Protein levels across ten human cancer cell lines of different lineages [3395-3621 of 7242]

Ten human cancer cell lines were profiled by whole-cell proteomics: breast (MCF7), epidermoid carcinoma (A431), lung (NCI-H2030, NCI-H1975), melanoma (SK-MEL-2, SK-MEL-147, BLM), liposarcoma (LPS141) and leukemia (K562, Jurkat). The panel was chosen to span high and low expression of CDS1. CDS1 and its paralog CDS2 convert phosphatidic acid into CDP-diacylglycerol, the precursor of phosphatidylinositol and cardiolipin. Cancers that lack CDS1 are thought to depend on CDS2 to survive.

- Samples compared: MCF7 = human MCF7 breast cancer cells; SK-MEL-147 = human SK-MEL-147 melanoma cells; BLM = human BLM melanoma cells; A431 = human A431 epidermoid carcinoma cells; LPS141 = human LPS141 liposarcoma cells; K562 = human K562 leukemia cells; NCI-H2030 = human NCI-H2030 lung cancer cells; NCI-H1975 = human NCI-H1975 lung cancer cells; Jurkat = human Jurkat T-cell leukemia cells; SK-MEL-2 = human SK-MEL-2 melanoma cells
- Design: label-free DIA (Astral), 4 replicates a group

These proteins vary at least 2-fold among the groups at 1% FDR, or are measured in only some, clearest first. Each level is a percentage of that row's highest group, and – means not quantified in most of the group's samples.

symbol	protein name	MCF7	SK-MEL-147	BLM	A431	LPS141	K562	NCI-H2030	NCI-H1975	Jurkat	SK-MEL-2
TP53I3	Quinone oxidoreductase PIG3	51	68	38	21	67	14	100	71	21	26
NEMP1	Nuclear envelope integral membrane protein 1	77	41	79	58	84	100	33	45	29	63
ITPA	Inosine triphosphate pyrophosphatase	45	100	22	36	39	42	53	55	52	75
DDX12P/DDX11/DDX11L8	Putative ATP-dependent DNA helicase DDX12	–	97	64	100	58	24	35	29	70	41
CREG1	Protein CREG1	21	10	–	80	38	100	35	24	13	22
CRADD	Death domain-containing protein CRADD	47	34	31	43	30	100	18	35	31	33
ABCC1	Multidrug resistance-associated protein 1	35	35	42	75	57	39	66	39	100	32
TALDO1	Transaldolase	71	62	54	65	42	100	48	39	56	73
SNF8	Vacuolar-sorting protein SNF8	86	54	49	43	79	90	100	44	82	50
CCNA2	Cyclin-A2	21	47	71	35	63	100	41	61	53	86
SART3	Spliceosome associated factor 3, U4/U6 recycling protein	98	76	73	75	61	100	51	47	65	41
NDUFB10	NADH dehydrogenase [ubiquinone] 1 beta subcomplex subunit 10	77	40	51	65	40	100	65	88	52	77
AHDC1	Transcription factor Gibbin	75	51	100	38	47	43	32	58	37	33
SRGN	Serglycin	–	–	29	–	–	12	100	–	–	–
FAM20B	Glycosaminoglycan xylosylkinase	62	31	35	60	52	100	49	52	56	62
KATNA1	Katanin p60 ATPase-containing subunit A1	29	30	28	55	31	85	58	49	100	42
APEH	Acylamino-acid-releasing enzyme	60	66	41	52	61	63	96	83	37	100
LMAN2L	VIP36-like protein	78	40	79	78	98	47	79	100	64	56
GUF1	Translation factor GUF1, mitochondrial	33	62	63	41	72	74	25	70	46	100
FCF1	rRNA-processing protein FCF1 homolog	36	56	78	100	52	75	71	54	63	61
ARHGEF28	Rho guanine nucleotide exchange factor 28	29	61	100	66	42	–	50	30	–	25
FAM83B	Protein FAM83B	100	6	–	26	–	–	–	–	–	–
C1orf198	Uncharacterized protein C1orf198	71	69	25	67	84	32	44	45	48	100
BAD	Bcl2-associated agonist of cell death	58	73	100	45	41	26	82	71	48	34
PAXIP1	PAX-interacting protein 1	59	60	42	45	25	72	69	45	100	64
AGFG2	Arf-GAP domain and FG repeat-containing protein 2	32	18	22	100	29	36	28	62	31	47
ABHD13	Protein ABHD13	70	30	28	16	100	–	–	26	64	28
TTC13	Tetratricopeptide repeat protein 13	50	38	52	51	51	15	29	53	38	100
HECTD3	E3 ubiquitin-protein ligase HECTD3	95	68	76	34	55	55	51	100	76	78
COQ8A	Atypical kinase COQ8A, mitochondrial	48	27	39	36	30	100	17	87	42	37
NPM3	Nucleoplasmin-3	37	44	29	50	33	51	100	39	72	44
NIT2	Omega-amidase NIT2	75	59	66	100	44	31	59	66	71	94
UGT8	2-hydroxyacylsphingosine 1-beta-galactosyltransferase	–	100	–	–	90	18	10	–	–	50
NRP2	Neuropilin-2	–	36	17	–	23	–	–	–	–	100
ATP7A	Copper-transporting ATPase 1	31	26	34	37	45	83	38	37	31	100
BIRC6	Dual E2 ubiquitin-conjugating enzyme/E3 ubiquitin-protein ligase BIRC6	92	82	72	64	78	70	100	59	42	71
PNKP	Bifunctional polynucleotide phosphatase/kinase	60	100	54	41	69	79	33	40	36	87
ALDH16A1	Aldehyde dehydrogenase family 16 member A1	65	68	55	100	51	73	89	62	25	77
RMND1	Required for meiotic nuclear division protein 1 homolog	100	18	30	38	30	40	18	24	33	68
SMG9	Nonsense-mediated mRNA decay factor SMG9	72	41	69	71	100	60	48	26	44	47
UMPS	Uridine 5'-monophosphate synthase	77	67	68	100	60	41	47	66	64	73
MYO5C	Unconventional myosin-Vc	100	–	–	21	–	–	12	–	–	–
ZNF428	Zinc finger protein 428	60	58	52	35	69	65	100	35	95	55
HOXB9	Homeobox protein Hox-B9	–	15	–	–	20	100	–	–	–	–
KIAA0930	Uncharacterized protein KIAA0930	38	32	42	95	68	–	28	100	62	56
SULT1A1	Sulfotransferase 1A1	37	–	–	100	–	11	–	–	–	–
ABCF3	ATP-binding cassette sub-family F member 3	71	45	62	100	56	67	50	81	65	79
SLC35F2	Solute carrier family 35 member F2	29	64	86	55	31	100	72	80	80	76
TBCEL	Tubulin-specific chaperone cofactor E-like protein	33	27	86	37	91	–	52	100	29	47
BSDC1	BSD domain-containing protein 1	55	37	41	36	77	100	31	49	48	31
THOC1	THO complex subunit 1	45	34	45	54	61	100	44	44	75	40
GARIN5B	Golgi-associated RAB2 interactor protein 5B	32	68	–	59	46	17	68	40	100	64
URI1	Unconventional prefoldin RPB5 interactor 1	31	66	100	54	68	75	52	61	75	65
RAB5A	Ras-related protein Rab-5A	95	77	99	40	72	61	45	79	58	100
ZNF580	Zinc finger protein 580	48	73	100	–	44	17	87	52	25	56
ATAD2B	ATPase family AAA domain-containing protein 2B	100	48	24	26	34	70	51	21	67	24
ARF4	ADP-ribosylation factor 4	39	78	47	53	98	24	49	100	27	88
SSBP1	Single-stranded DNA-binding protein, mitochondrial	36	33	31	39	16	100	29	48	33	61
PSMG4	Proteasome assembly chaperone 4	26	46	29	47	17	90	100	62	58	38
ALKBH7	Alpha-ketoglutarate-dependent dioxygenase alkB homolog 7, mitochondrial	24	20	25	19	23	21	53	100	29	31
THADA	tRNA (32-2'-O)-methyltransferase regulator THADA	64	89	96	97	100	71	83	63	32	65
PPIL4	Peptidyl-prolyl cis-trans isomerase-like 4	40	40	67	68	80	100	71	56	74	50
SLCO3A1	Solute carrier organic anion transporter family member 3A1	14	26	–	100	87	–	17	78	52	53
NCOR1	Nuclear receptor corepressor 1	49	42	42	44	54	69	77	100	78	46
DIDO1	Death-inducer obliterator 1	76	100	91	47	46	35	79	57	40	68
POMK	Protein O-mannose kinase	20	70	62	56	100	26	59	77	43	64
COX15	Heme A synthase COX15	48	37	45	62	43	55	84	100	50	63
ALDOC	Fructose-bisphosphate aldolase C	45	32	35	94	21	100	98	76	70	60
ATAD5	ATPase family AAA domain-containing protein 5	32	83	48	64	66	62	52	56	100	43
HEXA	Beta-hexosaminidase subunit alpha	62	30	36	28	51	51	62	23	38	100
TMEM214	Transmembrane protein 214	51	64	52	57	67	79	100	46	38	54
TLCD4	TLC domain-containing protein 4	–	–	–	100	14	–	13	36	–	49
PRKCSH	Glucosidase 2 subunit beta	54	49	52	46	53	38	72	77	49	100
LRPPRC	Leucine-rich PPR motif-containing protein, mitochondrial	65	50	70	77	50	93	100	57	50	63
UBA1	Ubiquitin-like modifier-activating enzyme 1	94	65	44	81	41	63	50	100	85	65
ZNF114	Zinc finger protein 114	12	17	–	–	–	–	17	44	–	100
PSMD10	26S proteasome non-ATPase regulatory subunit 10	54	42	30	77	49	64	60	100	40	34
SLC27A1	Long-chain fatty acid transport protein 1	14	19	–	26	15	–	12	14	–	100
LDAH	Lipid droplet-associated hydrolase	38	45	25	24	62	100	32	24	73	50
C3	Complement C3	–	–	–	100	–	19	–	12	20	13
DCAF11	DDB1- and CUL4-associated factor 11	97	36	31	36	36	39	100	68	62	36
AMZ2	Archaemetzincin-2	100	30	37	53	40	29	33	53	45	32
ALKBH1	Nucleic acid dioxygenase ALKBH1	58	70	77	89	26	42	53	100	49	94
QSOX1	Sulfhydryl oxidase 1	39	41	100	62	54	19	19	45	25	30
BICD1	Protein bicaudal D homolog 1	28	63	100	26	52	33	57	54	68	36
TEX30	Testis-expressed protein 30	19	29	44	34	100	30	35	25	58	34
ARID2	AT-rich interactive domain-containing protein 2	86	55	42	38	33	63	39	40	100	45
MCAT	Malonyl-CoA-acyl carrier protein transacylase, mitochondrial	61	69	75	100	36	93	74	85	73	43
WIPI1	WD repeat domain phosphoinositide-interacting protein 1	39	19	–	–	20	11	–	–	–	100
HSPBP1	Hsp70-binding protein 1	41	62	100	73	66	54	85	83	65	67
SLC26A2	Sulfate transporter	–	16	–	–	26	10	67	33	–	100
CBFB	Core-binding factor subunit beta	28	89	75	58	84	65	70	77	100	68
GTPBP8	GTP-binding protein 8	30	90	100	95	61	38	25	85	52	63
SMC6	Structural maintenance of chromosomes protein 6	66	84	38	85	80	100	67	54	88	59
AIDA	Axin interactor, dorsalization-associated protein	48	56	59	41	52	45	46	100	25	55
ARB2A	Cotranscriptional regulator ARB2A	96	100	99	49	96	25	78	47	81	81
RETREG3	Reticulophagy regulator 3	100	35	38	83	73	58	63	78	46	81
NUDT5	ADP-sugar pyrophosphatase	69	60	84	75	35	65	100	47	79	61
DNMT1	DNA (cytosine-5)-methyltransferase 1	42	94	62	78	93	59	78	100	53	75
EHD3	EH domain-containing protein 3	23	100	–	–	30	–	93	–	–	37
STAG2	Cohesin subunit SA-2	62	39	52	74	88	92	60	100	86	65
EMG1	Ribosomal RNA small subunit methyltransferase NEP1	31	66	81	59	100	42	69	41	37	61
UIMC1	BRCA1-A complex subunit RAP80	43	72	100	33	66	83	55	41	42	79
STMN2	Stathmin-2	31	48	69	41	49	100	54	28	70	40
TMEM41A	Transmembrane protein 41A	72	51	50	82	72	100	32	46	36	65
MYO19	Unconventional myosin-XIX	47	57	39	48	30	74	65	24	36	100
ASPM	Abnormal spindle-like microcephaly-associated protein	26	65	100	29	47	61	63	39	37	53
MRTFA	Myocardin-related transcription factor A	57	72	26	51	68	61	100	89	79	28
DNASE2	Deoxyribonuclease-2-alpha	75	43	14	100	30	55	61	63	32	56
BRD4	Bromodomain-containing protein 4	37	74	50	63	71	100	63	79	69	50
CCDC97	Coiled-coil domain-containing protein 97	46	52	49	47	67	48	55	19	100	42
NFIB	Nuclear factor 1 B-type	30	25	67	62	29	–	100	63	–	45
PI4KB	Phosphatidylinositol 4-kinase beta	100	58	62	32	47	50	42	72	35	44
KPNA4	Importin subunit alpha-3	44	82	90	100	66	68	46	99	42	60
GTPBP10	GTP-binding protein 10	60	67	75	74	40	85	57	98	71	100
AMPD2	AMP deaminase 2	–	36	29	93	29	24	44	20	83	100
UBE2K	Ubiquitin-conjugating enzyme E2 K	71	52	62	60	46	100	63	68	38	75
HOXB7	Homeobox protein Hox-B7	18	31	13	30	100	–	–	–	31	17
FAM117B	Protein FAM117B	51	29	16	34	–	12	47	60	100	26
FAM118B	Protein FAM118B	21	62	87	51	78	90	57	100	86	84
UBQLN2	Ubiquilin-2	52	46	94	56	79	52	46	100	40	39
GINS3	DNA replication complex GINS protein PSF3	37	57	75	74	47	57	53	64	100	46
MGST3	Glutathione S-transferase 3, mitochondrial	–	27	24	67	13	100	31	46	–	20
TRIM58	E3 ubiquitin-protein ligase TRIM58	–	100	–	–	–	16	–	–	–	–
TTC5	Tetratricopeptide repeat protein 5	60	92	48	35	77	41	79	32	100	50
JUND	Transcription factor JunD	42	100	38	54	35	47	46	66	45	27
VMA22	Vacuolar ATPase assembly protein VMA22	100	28	26	46	28	46	88	34	54	49
RPTOR	Regulatory-associated protein of mTOR	46	43	77	64	79	87	100	47	72	48
CAMSAP3	Calmodulin-regulated spectrin-associated protein 3	100	–	–	42	–	–	23	–	30	–
FGD4	FYVE, RhoGEF and PH domain-containing protein 4	51	30	–	37	70	–	42	26	–	100
NDUFS4	NADH dehydrogenase [ubiquinone] iron-sulfur protein 4, mitochondrial	99	60	93	94	31	100	91	72	34	77
KARS1	Lysine--tRNA ligase	57	91	58	63	41	74	100	87	74	65
SFRP1	Secreted frizzled-related protein 1	–	100	78	–	29	–	–	–	–	11
MCMBP	Mini-chromosome maintenance complex-binding protein	53	99	75	100	82	45	90	95	55	73
CCDC186	Coiled-coil domain-containing protein 186	79	38	43	100	57	32	57	70	82	26
THAP12	52 kDa repressor of the inhibitor of the protein kinase	63	66	86	44	45	52	38	61	100	29
OGT	UDP-N-acetylglucosamine--peptide N-acetylglucosaminyltransferase 110 kDa subunit	71	71	81	76	69	49	57	80	35	100
POLR3A	DNA-directed RNA polymerase III subunit RPC1	40	58	43	49	41	100	55	56	57	63
PRKD3	Serine/threonine-protein kinase D3	–	84	40	70	100	43	44	36	26	97
EMSY	BRCA2-interacting transcriptional repressor EMSY	100	64	55	46	55	28	37	77	63	37
PHF3	PHD finger protein 3	66	41	99	100	44	81	94	65	83	71
NDUFA12	NADH dehydrogenase [ubiquinone] 1 alpha subcomplex subunit 12	100	61	93	82	32	85	96	69	46	90
GLIPR1	Glioma pathogenesis-related protein 1	–	100	99	37	46	–	9	47	–	14
FOXJ2	Forkhead box protein J2	23	26	49	29	100	18	45	28	37	28
SRFBP1	Serum response factor-binding protein 1	37	83	65	58	90	39	56	39	51	100
FIRRM	FIGNL1-interacting regulator of recombination and mitosis	36	34	78	72	87	55	51	25	90	100
IFT122	Intraflagellar transport protein 122 homolog	58	27	87	88	45	23	69	100	84	61
ETV3	ETS translocation variant 3	39	100	98	38	77	23	44	28	26	89
PFN1	Profilin-1	88	71	82	55	84	31	100	92	97	66
SLC6A6	Sodium- and chloride-dependent taurine transporter	26	33	38	39	100	29	31	32	25	35
DHX15	ATP-dependent RNA helicase DHX15	64	63	75	54	59	62	48	56	100	83
DESI1	Desumoylating isopeptidase 1	18	34	47	28	23	32	27	59	40	100
FPGS	Folylpolyglutamate synthase, mitochondrial	42	84	59	36	40	42	35	100	63	38
N4BP3	NEDD4-binding protein 3	100	–	–	–	14	10	–	–	–	–
COQ2	4-hydroxybenzoate polyprenyltransferase, mitochondrial	58	–	100	26	55	16	15	97	–	22
UBA5	Ubiquitin-like modifier-activating enzyme 5	58	55	50	100	58	56	25	64	50	46
LAP3	Cytosol aminopeptidase	63	50	46	51	44	100	53	63	90	98
EPHX4	Epoxide hydrolase 4	–	13	–	100	9	–	–	–	–	–
LY6K	Lymphocyte antigen 6K	–	100	92	78	25	–	–	–	–	–
C1GALT1	Glycoprotein-N-acetylgalactosamine 3-beta-galactosyltransferase 1	34	80	51	65	98	27	40	80	–	100
CRYBG3	Very large A-kinase anchor protein	36	51	84	100	59	–	30	80	25	47
GSKIP	GSK3B-interacting protein	100	45	38	33	27	35	32	25	24	30
HINT2	Adenosine 5'-monophosphoramidase HINT2	100	40	37	45	52	83	86	40	51	59
NDUFA5	NADH dehydrogenase [ubiquinone] 1 alpha subcomplex subunit 5	78	71	78	70	43	100	86	77	41	65
ZNRF2	E3 ubiquitin-protein ligase ZNRF2	44	19	19	100	24	43	27	43	40	47
RALGPS2	Ras-specific guanine nucleotide-releasing factor RalGPS2	32	–	37	100	42	–	–	85	19	60
GYG1	Glycogenin-1	79	55	100	90	64	27	54	45	39	94
TPP1	Tripeptidyl-peptidase 1	16	78	40	46	23	54	88	50	27	100
CMTM3	CKLF-like MARVEL transmembrane domain-containing protein 3	–	84	19	–	55	30	100	–	58	31
FDX2	Ferredoxin-2, mitochondrial	39	75	27	31	65	100	53	82	61	68
ACTR2	Actin-related protein 2	78	94	74	82	88	37	100	80	68	78
MAPRE1	Microtubule-associated protein RP/EB family member 1	41	85	100	68	73	65	91	63	67	72
PTPN9	Tyrosine-protein phosphatase non-receptor type 9	43	50	39	40	100	31	53	47	34	51
EXOSC5	Exosome complex component RRP46	37	92	79	61	38	100	57	46	60	58
UBXN4	UBX domain-containing protein 4	78	51	40	100	40	91	71	57	43	18
CDV3	Protein CDV3 homolog	49	65	79	100	63	58	40	75	56	50
LPIN3	Phosphatidate phosphatase LPIN3	100	–	16	44	–	25	30	32	–	–
BCAP29	B-cell receptor-associated protein 29	36	33	30	40	43	44	100	46	16	53
MTG1	Mitochondrial ribosome-associated GTPase 1	64	100	56	58	51	29	80	59	70	83
PDP2	[Pyruvate dehydrogenase [acetyl-transferring]]-phosphatase 2, mitochondrial	–	42	77	24	20	42	62	52	100	58
RAD51C	DNA repair protein RAD51 homolog 3	83	17	100	45	49	41	57	50	66	70
USP1	Ubiquitin carboxyl-terminal hydrolase 1	23	100	37	30	84	27	32	35	41	40
CCT6A	T-complex protein 1 subunit zeta	39	61	62	72	65	100	60	59	95	64
C19orf53	Leydig cell tumor 10 kDa protein homolog	30	100	53	33	69	32	84	55	47	61
SCYL1	N-terminal kinase-like protein	100	67	56	77	81	67	43	94	53	47
MAN1B1	Endoplasmic reticulum mannosyl-oligosaccharide 1,2-alpha-mannosidase	94	54	66	44	63	47	48	100	45	77
CCT3	T-complex protein 1 subunit gamma	45	62	73	90	66	100	68	74	85	66
NTAQ1	Protein N-terminal glutamine amidohydrolase	100	59	42	80	84	19	61	–	56	57
CTDNEP1	CTD nuclear envelope phosphatase 1	30	78	91	34	60	31	93	100	65	96
ELMOD2	ELMO domain-containing protein 2	68	43	34	58	100	72	27	41	45	76
ERBB2	Receptor tyrosine-protein kinase erbB-2	100	30	25	90	41	–	66	49	–	–
CCT5	T-complex protein 1 subunit epsilon	48	86	66	82	68	89	100	65	86	61
EDC4	Enhancer of mRNA-decapping protein 4	53	52	56	52	44	79	100	56	65	49
STRBP	Spermatid perinuclear RNA-binding protein	64	46	37	39	40	100	35	42	82	33
MAN2B1	Lysosomal alpha-mannosidase	69	68	32	82	71	42	100	91	41	62
PCLAF	PCNA-associated factor	53	100	58	46	82	18	70	49	27	35
THNSL1	Threonine synthase-like 1	100	27	39	41	30	54	33	74	85	60
STX10	Syntaxin-10	52	84	33	74	56	45	90	96	54	100
CHURC1	Protein Churchill	47	72	56	81	98	60	100	59	81	23
CYB561D2	Transmembrane reductase CYB561D2	35	53	50	28	49	24	48	100	53	79
DLG5	Disks large homolog 5	100	66	66	80	50	30	58	68	–	24
RNF113A	E3 ubiquitin-protein ligase RNF113A	83	36	37	48	76	100	47	95	53	72
LIN7A/LIN7C	Protein lin-7 homolog A	90	38	13	68	17	9	39	100	16	52
NDUFAF7	Protein arginine methyltransferase NDUFAF7, mitochondrial	45	70	91	73	49	60	85	100	41	99
IQSEC2	IQ motif and SEC7 domain-containing protein 2	44	–	–	25	14	100	26	34	–	–
DHX37	Probable ATP-dependent RNA helicase DHX37	72	60	100	68	53	40	60	61	60	94
NEDD4	E3 ubiquitin-protein ligase NEDD4	49	100	61	49	86	57	65	36	39	32
TEX264	Testis-expressed protein 264	66	77	55	47	72	35	68	70	67	100
VPS37B	Vacuolar protein sorting-associated protein 37B	31	89	62	54	52	69	26	25	100	53
CAB39	Calcium-binding protein 39	69	61	100	77	64	68	41	98	74	45
SMAD2	Mothers against decapentaplegic homolog 2	43	52	84	68	41	41	100	83	79	75
KDM5A	Lysine-specific demethylase 5A	50	71	60	35	100	38	28	39	70	51
MYLK	Myosin light chain kinase, smooth muscle	–	26	100	–	21	–	–	88	–	–
NDUFB9	NADH dehydrogenase [ubiquinone] 1 beta subcomplex subunit 9	45	13	39	51	22	100	28	24	22	33
ELMO3	Engulfment and cell motility protein 3	63	–	–	100	–	–	37	12	–	–
AP4E1	AP-4 complex subunit epsilon-1	100	45	45	56	78	34	62	39	60	54
NBAS	NBAS subunit of NRZ tethering complex	39	62	51	41	59	100	66	54	87	56
HAX1	HCLS1-associated protein X-1	80	42	79	35	38	93	79	83	100	32
RGS10	Regulator of G-protein signaling 10	36	39	53	63	53	35	28	100	59	51
ZMPSTE24	CAAX prenyl protease 1 homolog	92	52	100	84	83	72	37	52	37	64
TTL	Tubulin--tyrosine ligase	32	100	46	34	39	44	73	47	30	69
FABP6	Gastrotropin	–	97	–	15	–	–	–	–	–	100
DNAJB6	DnaJ homolog subfamily B member 6	57	47	48	45	26	40	41	49	37	100
MICAL1	[F-actin]-monooxygenase MICAL1	36	34	41	19	76	37	74	56	77	100
SLC2A3	Solute carrier family 2, facilitated glucose transporter member 3	–	–	–	–	100	94	58	11	–	31
NUP153	Nuclear pore complex protein Nup153	58	70	69	43	63	100	75	88	62	63
PTPN12	Tyrosine-protein phosphatase non-receptor type 12	44	68	38	45	37	53	100	71	–	56